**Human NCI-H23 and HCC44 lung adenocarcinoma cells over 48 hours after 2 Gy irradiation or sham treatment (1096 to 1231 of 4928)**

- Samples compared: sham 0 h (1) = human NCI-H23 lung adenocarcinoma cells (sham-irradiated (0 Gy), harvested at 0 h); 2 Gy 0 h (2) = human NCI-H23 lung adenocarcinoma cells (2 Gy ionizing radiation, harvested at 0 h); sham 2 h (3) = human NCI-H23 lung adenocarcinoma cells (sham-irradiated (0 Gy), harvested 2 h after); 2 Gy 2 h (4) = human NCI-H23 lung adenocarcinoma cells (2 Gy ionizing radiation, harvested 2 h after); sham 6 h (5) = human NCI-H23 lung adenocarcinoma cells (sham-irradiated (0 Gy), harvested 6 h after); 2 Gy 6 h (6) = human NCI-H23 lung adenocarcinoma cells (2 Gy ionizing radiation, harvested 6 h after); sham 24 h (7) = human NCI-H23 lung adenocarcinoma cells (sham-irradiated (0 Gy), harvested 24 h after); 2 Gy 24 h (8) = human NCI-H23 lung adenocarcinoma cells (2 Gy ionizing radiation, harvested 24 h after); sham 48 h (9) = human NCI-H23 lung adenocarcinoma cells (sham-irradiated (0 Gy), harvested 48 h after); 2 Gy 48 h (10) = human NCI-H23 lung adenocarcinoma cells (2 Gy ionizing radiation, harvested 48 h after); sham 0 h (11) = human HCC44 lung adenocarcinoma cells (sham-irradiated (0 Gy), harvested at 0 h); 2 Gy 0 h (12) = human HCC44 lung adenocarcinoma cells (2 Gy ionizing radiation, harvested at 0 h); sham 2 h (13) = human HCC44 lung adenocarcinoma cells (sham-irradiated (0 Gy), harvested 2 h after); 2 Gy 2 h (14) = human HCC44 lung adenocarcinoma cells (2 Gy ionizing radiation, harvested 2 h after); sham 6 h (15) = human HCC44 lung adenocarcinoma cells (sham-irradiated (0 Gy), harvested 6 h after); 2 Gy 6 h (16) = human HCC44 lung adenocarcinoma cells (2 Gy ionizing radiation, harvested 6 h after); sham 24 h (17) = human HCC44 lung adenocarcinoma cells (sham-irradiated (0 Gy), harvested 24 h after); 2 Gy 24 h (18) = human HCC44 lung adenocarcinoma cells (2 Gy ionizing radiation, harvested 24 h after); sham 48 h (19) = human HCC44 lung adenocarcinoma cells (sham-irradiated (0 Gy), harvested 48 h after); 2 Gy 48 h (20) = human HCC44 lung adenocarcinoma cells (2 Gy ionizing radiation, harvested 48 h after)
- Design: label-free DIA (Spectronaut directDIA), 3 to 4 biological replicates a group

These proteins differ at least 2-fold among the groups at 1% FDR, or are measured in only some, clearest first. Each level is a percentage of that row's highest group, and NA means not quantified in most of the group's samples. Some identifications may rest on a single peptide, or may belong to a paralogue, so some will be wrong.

| gene name | sham 0 h (1) | 2 Gy 0 h (2) | sham 2 h (3) | 2 Gy 2 h (4) | sham 6 h (5) | 2 Gy 6 h (6) | sham 24 h (7) | 2 Gy 24 h (8) | sham 48 h (9) | 2 Gy 48 h (10) | sham 0 h (11) | 2 Gy 0 h (12) | sham 2 h (13) | 2 Gy 2 h (14) | sham 6 h (15) | 2 Gy 6 h (16) | sham 24 h (17) | 2 Gy 24 h (18) | sham 48 h (19) | 2 Gy 48 h (20) |
| --- | --- | --- | --- | --- | --- | --- | --- | --- | --- | --- | --- | --- | --- | --- | --- | --- | --- | --- | --- | --- |
| CARNMT1 | 23 | 25 | 27 | 31 | 29 | 30 | 27 | 30 | 27 | 34 | 77 | 74 | 100 | 96 | 90 | 97 | 90 | 76 | 82 | 86 |
| TTI1 | 73 | 71 | 90 | 91 | 81 | 91 | 83 | 100 | 89 | 92 | 30 | 27 | 39 | 33 | 34 | 35 | 43 | 31 | 35 | 36 |
| POLD2 | 62 | 58 | 72 | 77 | 70 | 80 | 81 | 93 | 95 | 100 | 32 | 28 | 37 | 33 | 32 | 30 | 38 | 25 | 30 | 27 |
| QNG1 | 44 | 49 | 68 | 67 | 48 | 77 | 75 | 85 | 93 | 100 | 21 | 17 | 22 | 21 | 21 | 21 | 34 | 16 | 30 | 23 |
| IGF2 | 38 | 51 | 27 | 30 | 32 | 21 | 19 | 14 | 12 | 12 | 100 | 95 | 50 | 58 | 67 | 47 | 23 | 34 | 18 | 16 |
| SVIL | 92 | 74 | 74 | 74 | 73 | 68 | 100 | 76 | 74 | 56 | 31 | 29 | 23 | 22 | 24 | 25 | 17 | 30 | 19 | 15 |
| EDEM3 | 35 | 39 | 35 | 36 | 40 | 33 | 33 | 35 | 37 | 30 | 98 | 91 | 88 | 90 | 85 | 94 | 84 | 92 | 86 | 100 |
| OSBPL8 | 36 | 38 | 30 | 32 | 34 | 35 | 32 | 34 | 41 | 38 | 89 | 84 | 80 | 74 | 81 | 80 | 77 | 85 | 81 | 100 |
| CDA | 15 | 100 | NA | NA | 30 | NA | NA | NA | NA | NA | 43 | 69 | 43 | 40 | 48 | 42 | 46 | 33 | 39 | 25 |
| NDUFAF2 | 32 | 41 | 31 | 27 | 29 | 28 | 29 | 24 | 28 | 33 | 73 | 79 | 55 | 66 | 71 | 71 | 74 | 73 | 100 | 82 |
| MPST | 38 | 40 | 31 | 37 | 36 | 35 | 36 | 35 | 41 | 39 | 81 | 82 | 73 | 74 | 73 | 66 | 85 | 76 | 100 | 98 |
| CERS6 | 100 | 86 | 79 | 80 | 89 | 76 | 80 | 76 | 84 | 78 | 39 | 42 | 38 | 42 | 39 | 40 | 34 | 35 | 32 | 40 |
| HMGB3 | 29 | 28 | 30 | 25 | 29 | 28 | 29 | 26 | 27 | 28 | 57 | 56 | 52 | 58 | 63 | 56 | 67 | 57 | 100 | 93 |
| B3GALNT1 | NA | 12 | 82 | 16 | 11 | 12 | NA | 31 | 7 | NA | 97 | 83 | 80 | 76 | 72 | 85 | 82 | 83 | 93 | 100 |
| PTPRA | 26 | 33 | 23 | 27 | 33 | 31 | 34 | 38 | 41 | 34 | 58 | 62 | 50 | 53 | 60 | 59 | 72 | 74 | 88 | 100 |
| NIT2 | 79 | 79 | 79 | 80 | 85 | 87 | 89 | 96 | 100 | 94 | 32 | 34 | 33 | 33 | 33 | 34 | 36 | 30 | 36 | 34 |
| PRNP | 32 | 32 | 28 | 28 | 32 | 28 | 32 | 29 | 29 | 28 | 91 | 98 | 81 | 84 | 94 | 94 | 84 | 92 | 100 | 84 |
| ATIC | 51 | 54 | 73 | 72 | 61 | 80 | 78 | 92 | 100 | 93 | 25 | 26 | 27 | 25 | 25 | 26 | 37 | 21 | 29 | 22 |
| GALNT3 | 26 | 27 | 12 | 15 | 17 | 12 | 21 | 21 | 19 | 17 | 99 | 100 | 79 | 72 | 86 | 89 | 65 | 73 | 62 | 69 |
| CLEC11A | 80 | 87 | 70 | 66 | 81 | 64 | 67 | 66 | 100 | 93 | 42 | 12 | 21 | 32 | 25 | 20 | NA | 22 | 8 | 17 |
| CENPB | 40 | 30 | 25 | 34 | 27 | 26 | 33 | 24 | 26 | 10 | 73 | 81 | 87 | 78 | 98 | 100 | 77 | 78 | 59 | 65 |
| CUL4A | 98 | 74 | 82 | 73 | 82 | 85 | 89 | 95 | 100 | 89 | 31 | 33 | 34 | 32 | 36 | 33 | 40 | 30 | 34 | 30 |
| APEH | 40 | 43 | 56 | 54 | 48 | 61 | 65 | 78 | 100 | 88 | 22 | 21 | 19 | 18 | 19 | 21 | 33 | 19 | 30 | 22 |
| RUNX1 | 17 | 19 | 15 | 43 | 18 | 15 | 19 | 16 | 17 | 15 | 88 | 85 | 90 | 82 | 100 | 84 | 53 | 65 | 35 | 45 |
| GAS2L3 | 75 | 69 | 79 | 87 | 87 | 79 | 87 | 96 | 73 | 100 | 22 | NA | 27 | 33 | 18 | 32 | 18 | 26 | 24 | 24 |
| TNFRSF21 | 22 | 29 | 25 | 27 | 25 | 24 | 25 | 26 | 24 | 26 | 49 | 46 | 41 | 52 | 53 | 59 | 68 | 68 | 100 | 81 |
| NDUFS5 | 45 | 46 | 32 | 37 | 35 | 36 | 37 | 30 | 28 | 34 | 98 | 86 | 75 | 78 | 85 | 87 | 88 | 100 | 93 | 100 |
| XPOT | 47 | 50 | 69 | 66 | 52 | 69 | 73 | 85 | 92 | 100 | 21 | 18 | 25 | 22 | 22 | 26 | 37 | 22 | 29 | 20 |
| RAPH1 | 82 | 96 | 90 | 91 | 100 | 80 | 85 | 82 | 86 | 76 | 36 | 38 | 35 | 37 | 39 | 37 | 32 | 38 | 31 | 38 |
| PHACTR2 | 16 | 5 | 13 | 14 | NA | 19 | 6 | NA | NA | NA | 50 | 49 | 57 | 57 | 58 | 67 | 87 | 79 | 100 | 83 |
| ALG8 | 94 | 100 | 74 | 85 | 99 | 89 | 77 | 82 | 85 | 83 | 43 | 38 | 37 | 43 | 37 | 39 | 35 | 40 | 33 | 42 |
| YARS1 | 53 | 57 | 68 | 64 | 61 | 68 | 76 | 82 | 100 | 88 | 29 | 26 | 26 | 27 | 31 | 30 | 36 | 26 | 33 | 29 |
| LOXL1 | NA | NA | NA | NA | NA | NA | NA | NA | 23 | 13 | 81 | 56 | 80 | 100 | 67 | 88 | 62 | 68 | 49 | 66 |
| RABGGTA | 47 | 44 | 61 | 64 | 50 | 72 | 66 | 85 | 100 | 93 | 21 | 19 | 20 | 21 | 21 | 22 | 34 | 20 | 26 | 20 |
| CAP1 | 66 | 66 | 91 | 83 | 72 | 92 | 88 | 95 | 100 | 100 | 31 | 34 | 29 | 28 | 32 | 29 | 39 | 26 | 31 | 23 |
| HYCC1 | 28 | 33 | 32 | 42 | 36 | 32 | 33 | 38 | 37 | 38 | 87 | 73 | 99 | 74 | 78 | 89 | 77 | 83 | 76 | 100 |
| ATF2 | 83 | 54 | 100 | 36 | 50 | 54 | 71 | 54 | 63 | 55 | 19 | 25 | 12 | 17 | 19 | 14 | 23 | 23 | 30 | 27 |
| CERS4 | 13 | 9 | 11 | 11 | 16 | 10 | 11 | 11 | 14 | 13 | NA | 100 | NA | 20 | NA | NA | NA | 94 | 82 | NA |
| PVR | 31 | 39 | 32 | 30 | 34 | 28 | 28 | 25 | 31 | 30 | 72 | 79 | 54 | 69 | 71 | 64 | 70 | 70 | 100 | 79 |
| DDX24 | 38 | 28 | 37 | 40 | 37 | 33 | 35 | 33 | 31 | 26 | 88 | 86 | 78 | 67 | 92 | 80 | 87 | 89 | 91 | 100 |
| TAGLN2 | 78 | 92 | 100 | 83 | 84 | 90 | 94 | 89 | 78 | 74 | 26 | 30 | 22 | 29 | 29 | 24 | 33 | 21 | 30 | 21 |
| SPTBN1 | 36 | 37 | 38 | 33 | 36 | 35 | 37 | 36 | 39 | 39 | 81 | 85 | 83 | 84 | 86 | 88 | 75 | 100 | 80 | 80 |
| BICRAL | 85 | 77 | 100 | 78 | 88 | 73 | 75 | 62 | 68 | 65 | NA | NA | 42 | 60 | NA | 31 | NA | NA | 10 | 58 |
| DPH1 | 79 | 80 | 89 | 100 | 90 | 94 | 88 | 96 | 82 | 86 | 34 | 24 | 43 | 39 | 37 | 35 | 43 | 35 | 38 | 38 |
| SPATA20 | 83 | 82 | 56 | 65 | 80 | 66 | 72 | 80 | 100 | 83 | 28 | 29 | 31 | 37 | 27 | 32 | 36 | 39 | 45 | 57 |
| MFSD1 | 32 | 33 | 28 | 30 | 33 | 29 | 30 | 31 | 40 | 34 | 100 | 97 | 78 | 79 | 83 | 87 | 76 | 85 | 84 | 77 |
| ANLN | 95 | 88 | 77 | 84 | 100 | 94 | 76 | 97 | 57 | 67 | 59 | 59 | 53 | 62 | 48 | 82 | 30 | 50 | 36 | 38 |
| SPOCK2 | 61 | 70 | 60 | 51 | 58 | 69 | 85 | 73 | 95 | 100 | NA | NA | 24 | 8 | 11 | NA | NA | 15 | 4 | 23 |
| ZC3H7B | 48 | 45 | 50 | 52 | 44 | 43 | 39 | 40 | 28 | 38 | 94 | 100 | 97 | 83 | 89 | 91 | 77 | 86 | 64 | 68 |
| GZF1 | 60 | 37 | 55 | 55 | 26 | 48 | 40 | 31 | 10 | 15 | 81 | 100 | 96 | 80 | 81 | 88 | 82 | 74 | 50 | 100 |
| SBDS | 29 | 30 | 36 | 37 | 31 | 34 | 31 | 33 | 35 | 42 | 81 | 76 | 100 | 90 | 92 | 91 | 70 | 61 | 63 | 70 |
| CRK | 75 | 79 | 100 | 88 | 82 | 98 | 91 | 100 | 94 | 88 | 30 | 20 | 30 | 31 | 34 | 32 | 46 | 30 | 41 | 30 |
| DNAJB11 | 40 | 44 | 38 | 36 | 40 | 38 | 34 | 35 | 39 | 40 | 93 | 100 | 91 | 90 | 83 | 96 | 77 | 85 | 94 | 100 |
| SMARCAD1 | 66 | 66 | 86 | 95 | 89 | 97 | 98 | 100 | 89 | 88 | 26 | 25 | 46 | 42 | 33 | 35 | 43 | 35 | 39 | 41 |
| CEMIP2 | 51 | 59 | 45 | 46 | 48 | 44 | 40 | 39 | 28 | 30 | 100 | 98 | 85 | 88 | 92 | 88 | 65 | 72 | 63 | 61 |
| MINDY3 | 55 | 60 | 65 | 77 | 62 | 63 | 84 | 88 | 81 | 100 | 12 | 25 | 30 | 28 | 24 | 25 | 30 | 21 | 26 | 22 |
| KLC1 | 26 | 26 | 28 | 37 | 22 | 35 | 35 | 33 | 26 | 47 | 94 | 88 | 95 | 66 | 97 | 96 | 100 | 75 | 92 | 71 |
| PPP2R2A | 60 | 60 | 83 | 77 | 70 | 79 | 91 | 97 | 100 | 93 | 30 | 23 | 29 | 30 | 30 | 28 | 37 | 26 | 30 | 26 |
| RIOK1 | 66 | 57 | 86 | 100 | 74 | 82 | 76 | 91 | 84 | 88 | 22 | 25 | 35 | 28 | 29 | 28 | 35 | 22 | 27 | 19 |
| HDGFL2 | 55 | 59 | 80 | 58 | 60 | 77 | 83 | 81 | 87 | 100 | 12 | 14 | 20 | 21 | 25 | 19 | 30 | 24 | 28 | 19 |
| TMEM120A | 90 | 75 | 62 | 71 | 65 | 67 | 75 | 84 | 100 | 93 | 30 | 11 | 37 | 41 | 33 | 28 | 25 | 23 | 21 | 24 |
| SPO11 | 77 | 47 | 66 | 65 | 75 | 63 | 67 | 100 | 86 | 84 | 22 | NA | 11 | 24 | 24 | 19 | 26 | 10 | 18 | 15 |
| FNDC3B | 41 | 38 | 28 | 35 | 38 | 31 | 30 | 33 | 28 | 24 | 100 | 93 | 88 | 75 | 78 | 85 | 59 | 74 | 71 | 83 |
| WDHD1 | 54 | 54 | 78 | 76 | 75 | 75 | 82 | 86 | 100 | 90 | 22 | 24 | 46 | 43 | 39 | 37 | 41 | 35 | 48 | 36 |
| SLC29A2 | 19 | 27 | 19 | 18 | 27 | 20 | 20 | 21 | 26 | 14 | 19 | 30 | 22 | 31 | 31 | 33 | 45 | 41 | 100 | 87 |
| SLC19A1 | 43 | 48 | 40 | 42 | 47 | 45 | 36 | 35 | 31 | 26 | 90 | 100 | 72 | 82 | 86 | 85 | 80 | 77 | 90 | 92 |
| INA | 36 | 42 | 100 | 61 | 58 | 56 | 62 | 46 | 61 | 68 | 12 | 14 | 38 | 31 | 23 | 25 | 15 | 20 | 19 | 13 |
| PYGL | 51 | 53 | 68 | 71 | 60 | 76 | 75 | 90 | 100 | 88 | 23 | 20 | 25 | 23 | 23 | 25 | 39 | 20 | 30 | 23 |
| SLC25A36 | 100 | 95 | 70 | 77 | 84 | 76 | 71 | 71 | 71 | 74 | 41 | 44 | 39 | 49 | 35 | 40 | 37 | 34 | 30 | 33 |
| SMYD5 | 45 | 49 | 71 | 61 | 50 | 73 | 75 | 81 | 78 | 100 | 17 | 23 | 21 | 24 | 21 | 27 | 36 | 24 | 27 | 18 |
| UBR4 | 53 | 53 | 71 | 70 | 55 | 77 | 81 | 91 | 100 | 94 | 23 | 22 | 25 | 24 | 23 | 25 | 38 | 24 | 29 | 22 |
| CD63 | 32 | 43 | 31 | 30 | 33 | 28 | 30 | 26 | 26 | 35 | 85 | 70 | 78 | 81 | 73 | 85 | 90 | 89 | 100 | 78 |
| BIN1 | 25 | 30 | 29 | 24 | 22 | 29 | 31 | 28 | 29 | 35 | 55 | 64 | 73 | 54 | 74 | 79 | 84 | 76 | 100 | 78 |
| ERBIN | 45 | 47 | 35 | 44 | 48 | 42 | 32 | 35 | 38 | 31 | 81 | 84 | 69 | 73 | 74 | 80 | 79 | 91 | 85 | 100 |
| MT-ND4 | 40 | 36 | 26 | 34 | 37 | 28 | 31 | 31 | 30 | 29 | 89 | 87 | 81 | 80 | 73 | 95 | 83 | 88 | 96 | 100 |
| PTBP3 | 40 | 32 | 29 | 32 | 35 | 28 | 30 | 26 | 24 | 25 | 95 | 100 | 80 | 85 | 91 | 85 | 62 | 80 | 58 | 56 |
| UAP1 | 65 | 66 | 87 | 95 | 75 | 81 | 69 | 81 | 94 | 100 | 35 | 31 | 33 | 32 | 33 | 36 | 41 | 26 | 24 | 20 |
| FBXO22 | 55 | 56 | 75 | 80 | 61 | 79 | 82 | 100 | 94 | 100 | 23 | 24 | 27 | 24 | 23 | 26 | 38 | 20 | 29 | 26 |
| SSH3 | 53 | 49 | 71 | 62 | 57 | 63 | 68 | 79 | 92 | 100 | 17 | 43 | 25 | 26 | 18 | 14 | 20 | 16 | 21 | 25 |
| KIF11 | 57 | 55 | 88 | 70 | 63 | 91 | 92 | 100 | 63 | 95 | 22 | 21 | 47 | 39 | 30 | 49 | 33 | 34 | 29 | 29 |
| FCHSD2 | 69 | 81 | 72 | 87 | 100 | 76 | 76 | 80 | 79 | 65 | 23 | 30 | 21 | 26 | 20 | 18 | 28 | 29 | 32 | 33 |
| FASTKD3 | 45 | 40 | 30 | 38 | 38 | 33 | 31 | 32 | 31 | 28 | 90 | 90 | 85 | 85 | 84 | 91 | 74 | 91 | 79 | 100 |
| KIAA1191 | 79 | 98 | 74 | 56 | 76 | 70 | 83 | 75 | 100 | 96 | 18 | 20 | 16 | 19 | 22 | 21 | 21 | 25 | 35 | 27 |
| YWHAB | 55 | 63 | 85 | 68 | 67 | 81 | 83 | 86 | 78 | 100 | 25 | 25 | 21 | 24 | 26 | 26 | 37 | 25 | 31 | 22 |
| MUC1 | 64 | 100 | 78 | 48 | 77 | 60 | 78 | 53 | 70 | 53 | NA | NA | NA | NA | 43 | NA | 20 | 10 | 20 | 10 |
| LRPPRC | 100 | 99 | 83 | 79 | 92 | 87 | 74 | 78 | 75 | 77 | 40 | 41 | 32 | 38 | 35 | 36 | 32 | 36 | 41 | 43 |
| TPRG1L | 40 | 38 | 32 | 38 | 36 | 37 | 30 | 33 | 35 | 36 | 100 | 99 | 85 | 71 | 71 | 73 | 81 | 88 | 75 | 83 |
| CTTN | 75 | 90 | 100 | 77 | 80 | 90 | 90 | 80 | 77 | 87 | 27 | 29 | 27 | 32 | 29 | 26 | 34 | 24 | 30 | 21 |
| ZNF330 | 20 | 15 | 18 | 35 | 23 | 22 | 21 | 30 | 35 | 44 | 53 | 57 | 100 | 67 | 76 | 79 | 69 | 58 | 63 | 75 |
| CRTC2 | 80 | 79 | 84 | 88 | 100 | 89 | 86 | 76 | 64 | 70 | 22 | 27 | 37 | 39 | 41 | 43 | 37 | 38 | 49 | 38 |
| MCOLN1 | 26 | 44 | 33 | 28 | 29 | 33 | 33 | 28 | 23 | 27 | 87 | 78 | 63 | 72 | 74 | 88 | 88 | 92 | 100 | 88 |
| MON2 | 54 | 54 | 70 | 68 | 60 | 81 | 83 | 95 | 92 | 100 | 21 | 24 | 22 | 22 | 21 | 22 | 42 | 23 | 28 | 24 |
| TRIM26 | 44 | 39 | 48 | 55 | 51 | 46 | 44 | 41 | 21 | 26 | 56 | 60 | 100 | 82 | 92 | 84 | 73 | 73 | 46 | 57 |
| NOSIP | 40 | 36 | 41 | 46 | 42 | 43 | 38 | 40 | 33 | 35 | 80 | 88 | 94 | 94 | 91 | 100 | 70 | 71 | 69 | 65 |
| PKIG | 60 | 69 | 84 | 63 | 59 | 75 | 82 | 100 | 74 | 86 | NA | NA | 11 | NA | NA | NA | 17 | NA | NA | 16 |
| PLLP | NA | NA | 8 | NA | 8 | NA | 13 | 17 | 9 | 10 | NA | NA | 9 | 15 | 16 | 13 | 30 | 28 | 100 | 61 |
| NEXN | 32 | 15 | 16 | 18 | 26 | 17 | 13 | 7 | 9 | 28 | 65 | 57 | 49 | 60 | 78 | 72 | 62 | 100 | 67 | 44 |
| PHLPP1 | NA | 20 | 17 | 19 | 23 | NA | 12 | 17 | NA | 21 | 64 | NA | 74 | 45 | 71 | 73 | 96 | 88 | 96 | 100 |
| SCAMP1 | 28 | 36 | 29 | 29 | 24 | 28 | 28 | 29 | 35 | 40 | 69 | 74 | 58 | 63 | 64 | 62 | 75 | 59 | 100 | 84 |
| PC | 40 | 39 | 27 | 33 | 36 | 31 | 30 | 32 | 42 | 36 | 79 | 78 | 63 | 66 | 65 | 65 | 69 | 76 | 83 | 100 |
| EEF1AKMT4 | 64 | 69 | 88 | 85 | 74 | 95 | 87 | 100 | 84 | 98 | 32 | 32 | 35 | 32 | 30 | 33 | 37 | 21 | 31 | 24 |
| TIMP1 | 37 | 38 | 30 | 33 | 35 | 36 | 40 | 44 | 100 | 93 | 35 | 32 | 30 | 30 | 31 | 33 | 21 | 22 | 18 | 23 |
| HMGCR | 37 | 43 | 30 | 43 | 44 | 38 | 31 | 32 | 19 | 30 | 100 | 79 | 93 | 80 | 93 | 97 | 87 | 83 | 59 | 71 |
| CYC1 | 100 | 91 | 69 | 73 | 86 | 74 | 72 | 72 | 61 | 68 | 43 | 44 | 36 | 43 | 37 | 36 | 32 | 40 | 36 | 35 |
| UBA7 | 35 | 26 | 18 | 29 | 32 | 23 | 15 | 29 | 30 | 27 | 56 | 61 | 64 | 45 | 61 | 58 | 58 | 74 | 95 | 100 |
| RTF2 | 36 | 35 | 44 | 40 | 38 | 40 | 37 | 38 | 31 | 33 | 76 | 92 | 100 | 93 | 98 | 91 | 75 | 76 | 85 | 78 |
| NRDE2 | 26 | 20 | 28 | 37 | 31 | 30 | 32 | 34 | 31 | 33 | 70 | 59 | 100 | 79 | 79 | 83 | 67 | 78 | 57 | 64 |
| NAGA | 96 | 100 | 80 | 74 | 82 | 86 | 73 | 85 | 98 | 90 | 34 | 38 | 29 | 38 | 40 | 35 | 29 | 33 | 32 | 33 |
| SLC16A2 | 89 | 100 | 84 | 89 | 92 | 82 | 76 | 74 | 78 | 90 | 16 | 13 | 15 | 24 | 15 | 14 | 15 | 17 | 15 | 14 |
| PAPSS1 | 47 | 43 | 52 | 55 | 53 | 64 | 62 | 79 | 100 | 82 | 19 | 18 | 33 | 25 | 22 | 28 | 35 | 23 | 24 | 23 |
| RAB8B | 43 | 50 | 36 | 40 | 44 | 38 | 39 | 42 | 43 | 41 | 93 | 100 | 94 | 94 | 97 | 97 | 87 | 100 | 88 | 90 |
| TSPAN31 | 26 | 28 | 28 | 26 | 23 | 25 | 28 | 26 | 34 | 37 | 72 | 54 | 71 | 67 | 66 | 66 | 81 | 79 | 100 | 71 |
| ZDHHC7 | 41 | 41 | 29 | 31 | 37 | 35 | 33 | 32 | 28 | 25 | 100 | 94 | 78 | 90 | 88 | 96 | 92 | 97 | 85 | 100 |
| RMDN1 | 37 | 40 | 37 | 46 | 42 | 41 | 35 | 36 | 37 | 38 | 79 | 94 | 100 | 93 | 83 | 83 | 81 | 57 | 63 | 62 |
| AP1S2 | 21 | 23 | 21 | 24 | 21 | 21 | 21 | 27 | 16 | 31 | 61 | 49 | 100 | 70 | 67 | 68 | 71 | 62 | 50 | 70 |
| PTPN12 | 79 | 73 | 89 | 89 | 82 | 100 | 89 | 96 | 96 | 91 | 29 | 31 | 37 | 31 | 30 | 34 | 40 | 30 | 34 | 30 |
| RNF149 | 40 | 43 | 31 | 29 | 26 | 32 | 33 | 33 | 22 | 22 | 76 | 70 | 54 | 66 | 76 | 69 | 61 | 75 | 100 | 89 |
| LAMP1 | 40 | 45 | 36 | 36 | 35 | 31 | 34 | 29 | 28 | 33 | 91 | 90 | 63 | 70 | 81 | 76 | 80 | 79 | 100 | 80 |
| VAPA | 34 | 37 | 39 | 27 | 32 | 28 | 30 | 26 | 32 | 32 | 69 | 73 | 55 | 59 | 69 | 68 | 66 | 74 | 100 | 81 |
| AGR2 | NA | NA | 5 | 8 | NA | NA | 24 | NA | 26 | NA | 20 | 11 | 20 | 22 | 20 | 23 | 35 | 37 | 100 | 79 |
| KIF20A | 100 | 81 | 52 | 63 | 76 | 74 | 69 | 76 | 36 | 38 | 50 | 53 | 47 | 52 | 45 | 61 | 32 | 51 | 15 | 18 |
| CARD19 | 47 | 48 | 42 | 39 | 39 | 39 | 32 | 36 | 23 | 35 | 92 | 95 | 72 | 87 | 90 | 81 | 76 | 100 | 91 | 76 |
| NXN | 62 | 63 | 87 | 84 | 74 | 86 | 89 | 94 | 88 | 100 | 23 | 20 | 23 | 23 | 21 | 26 | 47 | 25 | 50 | 37 |
| PPFIA1 | 88 | 100 | 85 | 88 | 95 | 88 | 91 | 98 | 99 | 91 | 38 | 38 | 38 | 43 | 36 | 38 | 36 | 42 | 38 | 43 |
| OARD1 | 88 | 82 | 78 | 80 | 85 | 79 | 88 | 89 | 99 | 100 | 36 | 36 | 36 | 38 | 39 | 36 | 35 | 35 | 42 | 43 |
| THYN1 | 40 | 34 | 40 | 34 | 37 | 35 | 42 | 37 | 54 | 47 | 88 | 85 | 86 | 88 | 91 | 98 | 87 | 92 | 99 | 100 |
| PIR | 54 | 51 | 63 | 69 | 52 | 65 | 85 | 89 | 100 | 95 | 20 | 18 | 19 | 14 | 17 | 19 | 35 | 18 | 32 | 30 |
| TBC1D2 | 25 | 31 | NA | 38 | 9 | 14 | 41 | 39 | 24 | 43 | 54 | 59 | 100 | 65 | 69 | 85 | 63 | 58 | 76 | 66 |
| TXNDC5 | 42 | 48 | 37 | 35 | 39 | 36 | 35 | 32 | 35 | 36 | 89 | 96 | 78 | 87 | 93 | 89 | 90 | 85 | 100 | 87 |
| TFCP2 | 81 | 84 | 76 | 64 | 76 | 79 | 90 | 89 | 96 | 100 | 32 | 28 | 33 | 34 | 36 | 38 | 39 | 40 | 33 | 35 |
| PAM | 26 | 33 | 28 | 27 | 29 | 32 | 31 | 35 | 35 | 41 | 85 | 88 | 69 | 77 | 82 | 83 | 87 | 86 | 90 | 100 |
| INTS3 | 100 | 84 | 99 | 86 | 79 | 90 | 92 | 89 | 54 | 57 | 51 | 44 | 42 | 48 | 44 | 44 | 39 | 47 | 33 | 31 |
| CKAP4 | 32 | 35 | 31 | 27 | 30 | 29 | 31 | 28 | 31 | 33 | 79 | 79 | 61 | 70 | 76 | 71 | 74 | 73 | 100 | 80 |
| FAM219A | 41 | 33 | 26 | 26 | 21 | 20 | 23 | 18 | 18 | NA | 98 | 100 | 78 | 98 | 97 | 86 | 86 | 76 | 96 | 65 |
| A0A2R8Y3M9 | 38 | 54 | 37 | 28 | 24 | 43 | 34 | 22 | 12 | 15 | 100 | 88 | 73 | 56 | 84 | 66 | 38 | 52 | 39 | 42 |
| NHEJ1 | 77 | 75 | 87 | 82 | 68 | 100 | 91 | 95 | 100 | 93 | 38 | 24 | 38 | 37 | 35 | 34 | 32 | 27 | 26 | 26 |